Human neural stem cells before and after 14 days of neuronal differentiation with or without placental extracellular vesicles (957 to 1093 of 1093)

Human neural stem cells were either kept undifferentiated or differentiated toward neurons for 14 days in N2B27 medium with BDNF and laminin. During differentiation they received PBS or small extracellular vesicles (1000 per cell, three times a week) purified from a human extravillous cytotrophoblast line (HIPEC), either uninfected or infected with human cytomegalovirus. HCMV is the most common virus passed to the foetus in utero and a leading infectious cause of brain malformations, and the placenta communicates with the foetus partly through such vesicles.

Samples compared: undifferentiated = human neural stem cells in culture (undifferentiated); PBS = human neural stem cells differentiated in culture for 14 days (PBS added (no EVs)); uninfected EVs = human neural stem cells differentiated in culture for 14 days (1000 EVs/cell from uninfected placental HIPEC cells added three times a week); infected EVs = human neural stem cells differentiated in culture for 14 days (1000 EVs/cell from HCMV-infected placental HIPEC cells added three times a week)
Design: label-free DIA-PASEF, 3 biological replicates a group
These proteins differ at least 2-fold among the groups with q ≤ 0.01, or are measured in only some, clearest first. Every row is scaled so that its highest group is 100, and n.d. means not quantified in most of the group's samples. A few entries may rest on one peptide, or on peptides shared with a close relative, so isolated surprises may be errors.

CACNB1 – Voltage-dependent L-type calcium channel subunit beta-1 [undifferentiated = 32, PBS = 100, uninfected EVs = 90, infected EVs = 87]
DCUN1D3 – DCN1-like protein 3 [undifferentiated = 49, PBS = 100, uninfected EVs = 90, infected EVs = 91]
CST3 – Cystatin-C [undifferentiated = 100, PBS = 50, uninfected EVs = 52, infected EVs = 47]
APC2 – Adenomatous polyposis coli protein 2 [undifferentiated = 50, PBS = 100, uninfected EVs = 95, infected EVs = 87]
NOA1 – Nitric oxide-associated protein 1 [undifferentiated = 100, PBS = 65, uninfected EVs = 52, infected EVs = 49]
ZNF593 – Zinc finger protein 593 [undifferentiated = 100, PBS = 48, uninfected EVs = 45, infected EVs = 42]
SERINC1 – Serine incorporator 1 [undifferentiated = 50, PBS = 95, uninfected EVs = 91, infected EVs = 100]
CHCHD5 – Coiled-coil-helix-coiled-coil-helix domain-containing protein 5 [undifferentiated = 100, PBS = 53, uninfected EVs = 38, infected EVs = 56]
CACNB3 – Voltage-dependent L-type calcium channel subunit beta-3 [undifferentiated = 43, PBS = 100, uninfected EVs = 93, infected EVs = 97]
ADAM9 – Disintegrin and metalloproteinase domain-containing protein 9 [undifferentiated = 100, PBS = 50, uninfected EVs = 52, infected EVs = 57]
DENND4B – DENN domain-containing protein 4B [undifferentiated = 47, PBS = 95, uninfected EVs = 98, infected EVs = 100]
CDC20 – Cell division cycle protein 20 homolog [undifferentiated = 100, PBS = 36, uninfected EVs = n.d., infected EVs = n.d.]
SH2D3C – SH2 domain-containing protein 3C [undifferentiated = 41, PBS = 84, uninfected EVs = 81, infected EVs = 100]
MANEA – Glycoprotein endo-alpha-1,2-mannosidase [undifferentiated = 100, PBS = 43, uninfected EVs = 60, infected EVs = n.d.]
SDAD1 – Protein SDA1 homolog [undifferentiated = 100, PBS = 50, uninfected EVs = 64, infected EVs = 61]
ZNHIT6 – Box C/D snoRNA protein 1 [undifferentiated = 100, PBS = 42, uninfected EVs = 41, infected EVs = 58]
HAUS1 – HAUS augmin-like complex subunit 1 [undifferentiated = 100, PBS = 44, uninfected EVs = 54, infected EVs = 65]
SEC14L1 – SEC14-like protein 1 [undifferentiated = 100, PBS = 41, uninfected EVs = 43, infected EVs = 42]
DIP2C – Disco-interacting protein 2 homolog C [undifferentiated = 46, PBS = 100, uninfected EVs = 91, infected EVs = 96]
RPL4 – Large ribosomal subunit protein uL4 [undifferentiated = 100, PBS = 45, uninfected EVs = 46, infected EVs = 52]
NAXD – ATP-dependent (S)-NAD(P)H-hydrate dehydratase [undifferentiated = 49, PBS = 99, uninfected EVs = 86, infected EVs = 100]
SERPINB8 – Serpin B8 [undifferentiated = 100, PBS = 46, uninfected EVs = n.d., infected EVs = 49]
ABHD6 – Monoacylglycerol lipase ABHD6 [undifferentiated = 47, PBS = 92, uninfected EVs = 96, infected EVs = 100]
TWSG1 – Twisted gastrulation protein homolog 1 [undifferentiated = 100, PBS = 38, uninfected EVs = 36, infected EVs = 56]
TLE4 – Transducin-like enhancer protein 4 [undifferentiated = 100, PBS = 61, uninfected EVs = 50, infected EVs = 50]
SPNS1 – Protein spinster homolog 1 [undifferentiated = 45, PBS = 100, uninfected EVs = 96, infected EVs = 97]
PALMD – Palmdelphin [undifferentiated = 45, PBS = 100, uninfected EVs = 90, infected EVs = 75]
CCDC137 – Coiled-coil domain-containing protein 137 [undifferentiated = 100, PBS = 43, uninfected EVs = 47, infected EVs = 43]
WDR46 – WD repeat-containing protein 46 [undifferentiated = 100, PBS = 49, uninfected EVs = 52, infected EVs = 57]
ECD – Protein ecdysoneless homolog [undifferentiated = 100, PBS = 41, uninfected EVs = 58, infected EVs = 61]
TAF10 – Transcription initiation factor TFIID subunit 10 [undifferentiated = 100, PBS = 42, uninfected EVs = 58, infected EVs = 60]
PCDH1 – Protocadherin-1 [undifferentiated = 44, PBS = 94, uninfected EVs = 100, infected EVs = 99]
CNIH1 – Protein cornichon homolog 1 [undifferentiated = 45, PBS = 83, uninfected EVs = 89, infected EVs = 100]
ATP6V0C – V-type proton ATPase 16 kDa proteolipid subunit c [undifferentiated = 47, PBS = 100, uninfected EVs = 70, infected EVs = 97]
ASTN1 – Astrotactin-1 [undifferentiated = 38, PBS = 86, uninfected EVs = 88, infected EVs = 100]
SERPINB7 – Serpin B7 [undifferentiated = 41, PBS = 99, uninfected EVs = 100, infected EVs = 97]
RBM28 – RNA-binding protein 28 [undifferentiated = 100, PBS = 59, uninfected EVs = 43, infected EVs = 56]
OSBPL3 – Oxysterol-binding protein-related protein 3 [undifferentiated = 100, PBS = 49, uninfected EVs = 47, infected EVs = 44]
LPL – Lipoprotein lipase [undifferentiated = 100, PBS = 37, uninfected EVs = n.d., infected EVs = n.d.]
STK32C – Serine/threonine-protein kinase 32C [undifferentiated = 40, PBS = 100, uninfected EVs = n.d., infected EVs = 90]
TMLHE – Trimethyllysine dioxygenase, mitochondrial [undifferentiated = 48, PBS = 87, uninfected EVs = 100, infected EVs = 92]
LRIG2 – Leucine-rich repeats and immunoglobulin-like domains protein 2 [undifferentiated = 47, PBS = 83, uninfected EVs = 100, infected EVs = 76]
TBPL1 – TATA box-binding protein-like 1 [undifferentiated = 50, PBS = 93, uninfected EVs = 100, infected EVs = 88]
SCRT1 – Transcriptional repressor scratch 1 [undifferentiated = 43, PBS = 100, uninfected EVs = 96, infected EVs = 88]
MMP15 – Matrix metalloproteinase-15 [undifferentiated = 47, PBS = 98, uninfected EVs = 100, infected EVs = 87]
YIPF5 – Protein YIPF5 [undifferentiated = 36, PBS = 96, uninfected EVs = 93, infected EVs = 100]
FAM210B – Protein FAM210B, mitochondrial [undifferentiated = 100, PBS = 42, uninfected EVs = 42, infected EVs = 36]
C19orf12 – Protein C19orf12 [undifferentiated = 43, PBS = 100, uninfected EVs = 94, infected EVs = 98]
IGFBP5 – Insulin-like growth factor-binding protein 5 [undifferentiated = 100, PBS = n.d., uninfected EVs = n.d., infected EVs = 39]
WFIKKN1 – WAP, Kazal, immunoglobulin, Kunitz and NTR domain-containing protein 1 [undifferentiated = 100, PBS = 60, uninfected EVs = n.d., infected EVs = 40]
FSTL1 – Follistatin-related protein 1 [undifferentiated = 100, PBS = 50, uninfected EVs = 56, infected EVs = 50]
TRMT61A – tRNA (adenine(58)-N(1))-methyltransferase catalytic subunit TRMT61A [undifferentiated = 100, PBS = 59, uninfected EVs = 40, infected EVs = 56]
TMEM147 – BOS complex subunit TMEM147 [undifferentiated = 48, PBS = 100, uninfected EVs = 82, infected EVs = 76]
DDX55 – ATP-dependent RNA helicase DDX55 [undifferentiated = 100, PBS = 67, uninfected EVs = 47, infected EVs = 52]
ARSL – Arylsulfatase L [undifferentiated = 100, PBS = n.d., uninfected EVs = 65, infected EVs = 47]
PRMT8 – Protein arginine N-methyltransferase 8 [undifferentiated = 50, PBS = 100, uninfected EVs = 94, infected EVs = 98]
CABLES2 – CDK5 and ABL1 enzyme substrate 2 [undifferentiated = 49, PBS = 100, uninfected EVs = 100, infected EVs = 100]
SH3BGRL2 – SH3 domain-binding glutamic acid-rich-like protein 2 [undifferentiated = 44, PBS = 83, uninfected EVs = 78, infected EVs = 100]
DSP – Desmoplakin [undifferentiated = 100, PBS = 37, uninfected EVs = 41, infected EVs = 49]
RPL18 – Large ribosomal subunit protein eL18 [undifferentiated = 100, PBS = 53, uninfected EVs = 49, infected EVs = 54]
CPEB4/CPEB2 – Cytoplasmic polyadenylation element-binding protein 4 [undifferentiated = 47, PBS = 95, uninfected EVs = 91, infected EVs = 100]
NSA2 – Ribosome biogenesis protein NSA2 homolog [undifferentiated = 100, PBS = 49, uninfected EVs = n.d., infected EVs = 49]
VGF – Neurosecretory protein VGF [undifferentiated = 41, PBS = 100, uninfected EVs = 92, infected EVs = 81]
ID4 – DNA-binding protein inhibitor ID-4 [undifferentiated = 100, PBS = 49, uninfected EVs = 45, infected EVs = 46]
APOE – Apolipoprotein E [undifferentiated = 43, PBS = 100, uninfected EVs = 97, infected EVs = 96]
SCOC – Short coiled-coil protein [undifferentiated = 39, PBS = 56, uninfected EVs = 61, infected EVs = 100]
POLR1E – DNA-directed RNA polymerase I subunit RPA49 [undifferentiated = 100, PBS = 52, uninfected EVs = 49, infected EVs = 62]
SIKE1 – Suppressor of IKBKE 1 [undifferentiated = 42, PBS = 93, uninfected EVs = 100, infected EVs = 95]
LGALS1 – Galectin-1 [undifferentiated = 100, PBS = 55, uninfected EVs = 49, infected EVs = 65]
CDKN1A – Cyclin-dependent kinase inhibitor 1 [undifferentiated = 100, PBS = 45, uninfected EVs = n.d., infected EVs = 45]
SLC2A13 – Proton myo-inositol cotransporter [undifferentiated = 41, PBS = 92, uninfected EVs = 100, infected EVs = 96]
TTYH2 – Protein tweety homolog 2 [undifferentiated = 43, PBS = 95, uninfected EVs = 86, infected EVs = 100]
VPS8 – Vacuolar protein sorting-associated protein 8 homolog [undifferentiated = 50, PBS = 100, uninfected EVs = 96, infected EVs = 98]
MSRA – Mitochondrial peptide methionine sulfoxide reductase [undifferentiated = 100, PBS = 54, uninfected EVs = 53, infected EVs = 47]
FHL3 – Four and a half LIM domains protein 3 [undifferentiated = 100, PBS = 50, uninfected EVs = 48, infected EVs = 50]
RRP36 – Ribosomal RNA processing protein 36 homolog [undifferentiated = 100, PBS = 49, uninfected EVs = 55, infected EVs = 54]
KIF23 – Kinesin-like protein KIF23 [undifferentiated = 100, PBS = 48, uninfected EVs = 57, infected EVs = 53]
UQCC3 – Ubiquinol-cytochrome-c reductase complex assembly factor 3 [undifferentiated = 100, PBS = 49, uninfected EVs = 52, infected EVs = n.d.]
SYF2 – Pre-mRNA-splicing factor SYF2 [undifferentiated = 100, PBS = 56, uninfected EVs = 57, infected EVs = 47]
RPL7A – Large ribosomal subunit protein eL8 [undifferentiated = 100, PBS = 48, uninfected EVs = 43, infected EVs = 44]
C11orf98 – Uncharacterized protein C11orf98 [undifferentiated = 100, PBS = 50, uninfected EVs = 53, infected EVs = 56]
RNF181 – E3 ubiquitin-protein ligase RNF181 [undifferentiated = 100, PBS = 42, uninfected EVs = 48, infected EVs = 48]
TSPYL4 – Testis-specific Y-encoded-like protein 4 [undifferentiated = 43, PBS = 83, uninfected EVs = 83, infected EVs = 100]
CXCR4 – C-X-C chemokine receptor type 4 [undifferentiated = 46, PBS = 100, uninfected EVs = 84, infected EVs = 83]
PLCB4 – 1-phosphatidylinositol 4,5-bisphosphate phosphodiesterase beta-4 [undifferentiated = 46, PBS = 100, uninfected EVs = 82, infected EVs = 83]
ATL3 – Atlastin-3 [undifferentiated = 100, PBS = 47, uninfected EVs = 48, infected EVs = 54]
INSR – Insulin receptor [undifferentiated = 40, PBS = 100, uninfected EVs = 88, infected EVs = 67]
CNTN6 – Contactin-6 [undifferentiated = 44, PBS = 100, uninfected EVs = 95, infected EVs = 84]
REEP4 – Receptor expression-enhancing protein 4 [undifferentiated = 100, PBS = 47, uninfected EVs = n.d., infected EVs = 53]
UTP25 – U3 small nucleolar RNA-associated protein 25 homolog [undifferentiated = 100, PBS = 48, uninfected EVs = 52, infected EVs = 55]
TGFBRAP1 – Transforming growth factor-beta receptor-associated protein 1 [undifferentiated = 44, PBS = 83, uninfected EVs = 100, infected EVs = 91]
ADAM22 – Disintegrin and metalloproteinase domain-containing protein 22 [undifferentiated = 47, PBS = 99, uninfected EVs = 82, infected EVs = 100]
MCUR1 – Mitochondrial calcium uniporter regulator 1 [undifferentiated = 43, PBS = 50, uninfected EVs = 100, infected EVs = 70]
YAP1 – Transcriptional coactivator YAP1 [undifferentiated = 100, PBS = 48, uninfected EVs = 55, infected EVs = 50]
DPF3 – Zinc finger protein DPF3 [undifferentiated = 47, PBS = 78, uninfected EVs = 79, infected EVs = 100]
MYOF – Myoferlin [undifferentiated = 100, PBS = 61, uninfected EVs = 51, infected EVs = 48]
MEIS3P1/MEIS3P2/MEIS3 – Putative homeobox protein Meis3-like 1 [undifferentiated = 48, PBS = 89, uninfected EVs = 99, infected EVs = 100]
BRAF – Serine/threonine-protein kinase B-raf [undifferentiated = 46, PBS = 100, uninfected EVs = 92, infected EVs = 94]
RUFY2 – RUN and FYVE domain-containing protein 2 [undifferentiated = 43, PBS = 100, uninfected EVs = 86, infected EVs = 92]
PHLPP1 – PH domain leucine-rich repeat-containing protein phosphatase 1 [undifferentiated = 100, PBS = 44, uninfected EVs = 48, infected EVs = 46]
RICTOR – Rapamycin-insensitive companion of mTOR [undifferentiated = 44, PBS = 93, uninfected EVs = 89, infected EVs = 100]
LIPG – Endothelial lipase [undifferentiated = 49, PBS = 70, uninfected EVs = 100, infected EVs = 82]
LRP2 – Low-density lipoprotein receptor-related protein 2 [undifferentiated = 48, PBS = 98, uninfected EVs = 91, infected EVs = 100]
BTF3 – Transcription factor BTF3 [undifferentiated = 100, PBS = 47, uninfected EVs = 44, infected EVs = 63]
SSNA1 – Microtubule nucleation factor SSNA1 [undifferentiated = 100, PBS = 46, uninfected EVs = 44, infected EVs = n.d.]
FAM168A – Protein FAM168A [undifferentiated = 50, PBS = 100, uninfected EVs = 90, infected EVs = 86]
DNAJB14 – DnaJ homolog subfamily B member 14 [undifferentiated = 100, PBS = 49, uninfected EVs = 67, infected EVs = 61]
NAT14 – Probable N-acetyltransferase 14 [undifferentiated = 47, PBS = 94, uninfected EVs = 100, infected EVs = n.d.]
LRRK1 – Leucine-rich repeat serine/threonine-protein kinase 1 [undifferentiated = 100, PBS = 48, uninfected EVs = 60, infected EVs = 69]
DYNC2H1 – Cytoplasmic dynein 2 heavy chain 1 [undifferentiated = 47, PBS = 86, uninfected EVs = 100, infected EVs = 83]
EFNB2 – Ephrin-B2 [undifferentiated = 100, PBS = 57, uninfected EVs = 50, infected EVs = 53]
BCAS3 – BCAS3 microtubule associated cell migration factor [undifferentiated = 48, PBS = 88, uninfected EVs = 83, infected EVs = 100]
ERCC6L – DNA excision repair protein ERCC-6-like [undifferentiated = 100, PBS = 57, uninfected EVs = 48, infected EVs = 51]
SLC39A11 – Zinc transporter ZIP11 [undifferentiated = 50, PBS = 75, uninfected EVs = 100, infected EVs = 74]
ZNF652 – Zinc finger protein 652 [undifferentiated = 47, PBS = 100, uninfected EVs = 79, infected EVs = 82]
RAB3IP – Rab-3A-interacting protein [undifferentiated = 49, PBS = 67, uninfected EVs = 100, infected EVs = 78]
SLC19A1 – Reduced folate transporter [undifferentiated = 48, PBS = 87, uninfected EVs = 100, infected EVs = 84]
ST18 – Suppression of tumorigenicity 18 protein [undifferentiated = 49, PBS = 100, uninfected EVs = 100, infected EVs = 87]
GAB1 – GRB2-associated-binding protein 1 [undifferentiated = 49, PBS = 91, uninfected EVs = 100, infected EVs = 90]
ZBTB1 – Zinc finger and BTB domain-containing protein 1 [undifferentiated = 100, PBS = 59, uninfected EVs = 49, infected EVs = 62]
PRRT2 – Proline-rich transmembrane protein 2 [undifferentiated = n.d., PBS = 100, uninfected EVs = 85, infected EVs = 78]
IGLON5 – IgLON family member 5 [undifferentiated = n.d., PBS = 100, uninfected EVs = 84, infected EVs = 93]
VSNL1 – Visinin-like protein 1 [undifferentiated = n.d., PBS = 100, uninfected EVs = 84, infected EVs = 95]
NCAM2 – Neural cell adhesion molecule 2 [undifferentiated = n.d., PBS = 100, uninfected EVs = 90, infected EVs = 91]
CELF4 – CUGBP Elav-like family member 4 [undifferentiated = n.d., PBS = 100, uninfected EVs = 90, infected EVs = 95]
CRTAC1 – Cartilage acidic protein 1 [undifferentiated = n.d., PBS = 100, uninfected EVs = 90, infected EVs = 91]
DNAJC6 – Auxilin [undifferentiated = n.d., PBS = 100, uninfected EVs = 93, infected EVs = 90]
RIMS3 – Regulating synaptic membrane exocytosis protein 3 [undifferentiated = n.d., PBS = 91, uninfected EVs = 91, infected EVs = 100]
PCP4 – Calmodulin regulator protein PCP4 [undifferentiated = n.d., PBS = 98, uninfected EVs = 100, infected EVs = 90]
DIRAS1 – GTP-binding protein Di-Ras1 [undifferentiated = n.d., PBS = 90, uninfected EVs = 95, infected EVs = 100]
PAK5 – Serine/threonine-protein kinase PAK 5 [undifferentiated = n.d., PBS = 100, uninfected EVs = 93, infected EVs = 96]
MAB21L2 – Protein mab-21-like 2 [undifferentiated = n.d., PBS = 96, uninfected EVs = 92, infected EVs = 100]
GFAP – Glial fibrillary acidic protein [undifferentiated = n.d., PBS = 100, uninfected EVs = 92, infected EVs = 97]
CENPVL1/CENPVL3/CENPVL2 – Centromere protein V-like protein 1 [undifferentiated = n.d., PBS = 97, uninfected EVs = 93, infected EVs = 100]
SNAP91 – Clathrin coat assembly protein AP180 [undifferentiated = n.d., PBS = 100, uninfected EVs = 97, infected EVs = 96]
SCG3 – Secretogranin-3 [undifferentiated = n.d., PBS = 100, uninfected EVs = 99, infected EVs = 98]
HSPA6 – Heat shock 70 kDa protein 6 [undifferentiated = 100, PBS = n.d., uninfected EVs = n.d., infected EVs = n.d.]